# Liver metabolites in C57BL/6J mice over 12 weeks on a choline-deficient high-fat diet (GC-MS)

Male C57BL/6J mice were fed a choline-deficient, L-amino acid-defined high-fat diet (CDAHFD) with reduced methionine for 1, 4, 8 or 12 weeks, and their livers were compared with livers from matched mice on standard chow. This diet is a widely used model of steatohepatitis: choline and methionine shortage impairs hepatic fat export and one-carbon metabolism, and the liver rapidly develops steatosis, inflammation and fibrosis. Contrary to the expected loss of methylation capacity, however, the study found that liver S-adenosylmethionine (SAM) and the SAM/S-adenosylhomocysteine ratio rose on this diet. Polar liver extracts were derivatized and profiled by untargeted gas chromatography-mass spectrometry.

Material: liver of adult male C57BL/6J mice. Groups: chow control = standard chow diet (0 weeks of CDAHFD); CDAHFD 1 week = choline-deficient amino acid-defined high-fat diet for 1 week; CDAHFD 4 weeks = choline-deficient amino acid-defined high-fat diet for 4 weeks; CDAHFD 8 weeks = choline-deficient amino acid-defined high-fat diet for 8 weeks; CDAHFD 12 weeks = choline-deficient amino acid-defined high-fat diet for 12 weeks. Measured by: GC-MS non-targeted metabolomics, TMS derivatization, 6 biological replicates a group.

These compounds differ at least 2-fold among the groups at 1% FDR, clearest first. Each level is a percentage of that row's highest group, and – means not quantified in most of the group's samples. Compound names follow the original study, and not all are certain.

  N-Acetylaspartic acid | chow control = 4, CDAHFD 1 week = 35, CDAHFD 4 weeks = 64, CDAHFD 8 weeks = 100, CDAHFD 12 weeks = 81
  Fructose 6-phosphate | chow control = 2, CDAHFD 1 week = 67, CDAHFD 4 weeks = 41, CDAHFD 8 weeks = 100, CDAHFD 12 weeks = 58
  Maltotriose | chow control = 6, CDAHFD 1 week = 100, CDAHFD 4 weeks = 41, CDAHFD 8 weeks = 65, CDAHFD 12 weeks = 53
  Creatinine | chow control = 15, CDAHFD 1 week = 28, CDAHFD 4 weeks = 55, CDAHFD 8 weeks = 100, CDAHFD 12 weeks = 90
  Cysteinesulfinic acid | chow control = 21, CDAHFD 1 week = 31, CDAHFD 4 weeks = 58, CDAHFD 8 weeks = 100, CDAHFD 12 weeks = 88
  Maltose | chow control = 11, CDAHFD 1 week = 100, CDAHFD 4 weeks = 43, CDAHFD 8 weeks = 71, CDAHFD 12 weeks = 55
  Phosphoethanolamine | chow control = 25, CDAHFD 1 week = 85, CDAHFD 4 weeks = 95, CDAHFD 8 weeks = 100, CDAHFD 12 weeks = 93
  Aspartic acid | chow control = 25, CDAHFD 1 week = 99, CDAHFD 4 weeks = 100, CDAHFD 8 weeks = 89, CDAHFD 12 weeks = 87
  Fructose | chow control = 17, CDAHFD 1 week = 92, CDAHFD 4 weeks = 69, CDAHFD 8 weeks = 96, CDAHFD 12 weeks = 100
  N-Acetylglutamic acid | chow control = 17, CDAHFD 1 week = 100, CDAHFD 4 weeks = 74, CDAHFD 8 weeks = 28, CDAHFD 12 weeks = 31
  Malic acid | chow control = 29, CDAHFD 1 week = 100, CDAHFD 4 weeks = 83, CDAHFD 8 weeks = 87, CDAHFD 12 weeks = 67
  Tryptamine | chow control = 23, CDAHFD 1 week = 40, CDAHFD 4 weeks = 44, CDAHFD 8 weeks = 69, CDAHFD 12 weeks = 100
  Ribulose 5-phosphate or Xylulose 5-phosphate | chow control = 22, CDAHFD 1 week = 57, CDAHFD 4 weeks = 63, CDAHFD 8 weeks = 100, CDAHFD 12 weeks = 85
  Glutamic acid | chow control = 23, CDAHFD 1 week = 88, CDAHFD 4 weeks = 100, CDAHFD 8 weeks = 71, CDAHFD 12 weeks = 68
  Isocitric acid or Citric acid | chow control = 29, CDAHFD 1 week = 100, CDAHFD 4 weeks = 75, CDAHFD 8 weeks = 91, CDAHFD 12 weeks = 69
  Maltotetraose | chow control = 22, CDAHFD 1 week = 100, CDAHFD 4 weeks = 52, CDAHFD 8 weeks = 57, CDAHFD 12 weeks = 63
  Mannose | chow control = 24, CDAHFD 1 week = 100, CDAHFD 4 weeks = 48, CDAHFD 8 weeks = 76, CDAHFD 12 weeks = 63
  Galactose | chow control = 22, CDAHFD 1 week = 100, CDAHFD 4 weeks = 50, CDAHFD 8 weeks = 64, CDAHFD 12 weeks = 63
  Inosine | chow control = 100, CDAHFD 1 week = 28, CDAHFD 4 weeks = 19, CDAHFD 8 weeks = 32, CDAHFD 12 weeks = 22
  myo-Inositol | chow control = 40, CDAHFD 1 week = 45, CDAHFD 4 weeks = 76, CDAHFD 8 weeks = 100, CDAHFD 12 weeks = 93
  Sarcosine | chow control = 100, CDAHFD 1 week = 14, CDAHFD 4 weeks = 18, CDAHFD 8 weeks = 31, CDAHFD 12 weeks = 57
  Xanthosine | chow control = 100, CDAHFD 1 week = 59, CDAHFD 4 weeks = 52, CDAHFD 8 weeks = 48, CDAHFD 12 weeks = 35
  Homoserine | chow control = 24, CDAHFD 1 week = 90, CDAHFD 4 weeks = 100, CDAHFD 8 weeks = 53, CDAHFD 12 weeks = 47
  Proline | chow control = 21, CDAHFD 1 week = 100, CDAHFD 4 weeks = 71, CDAHFD 8 weeks = 28, CDAHFD 12 weeks = 26
  Sucrose | chow control = 36, CDAHFD 1 week = 100, CDAHFD 4 weeks = 94, CDAHFD 8 weeks = 38, CDAHFD 12 weeks = 52
  Lysine | chow control = 34, CDAHFD 1 week = 100, CDAHFD 4 weeks = 54, CDAHFD 8 weeks = 32, CDAHFD 12 weeks = 36
  Xylitol | chow control = 100, CDAHFD 1 week = 66, CDAHFD 4 weeks = 46, CDAHFD 8 weeks = 56, CDAHFD 12 weeks = 58
  N-Acetyllysine | chow control = 31, CDAHFD 1 week = 100, CDAHFD 4 weeks = 55, CDAHFD 8 weeks = 44, CDAHFD 12 weeks = 39
  Hypoxanthine | chow control = 100, CDAHFD 1 week = 36, CDAHFD 4 weeks = 31, CDAHFD 8 weeks = 46, CDAHFD 12 weeks = 34

Sarcosine, a product of the choline–betaine–dimethylglycine demethylation route, is highest in chow-fed liver and drops sharply once the choline-deficient diet begins. Ribulose or xylulose 5-phosphate and fructose 6-phosphate climb on the diet, in line with a more active pentose phosphate pathway, while maltose, maltotriose, maltotetraose and sucrose peak after one week, probably reflecting the diet's carbohydrate sources. The control group ate ordinary chow, which differs from the test diet in fat, carbohydrate and protein source as well as in choline, so not every change can be attributed to choline deficiency.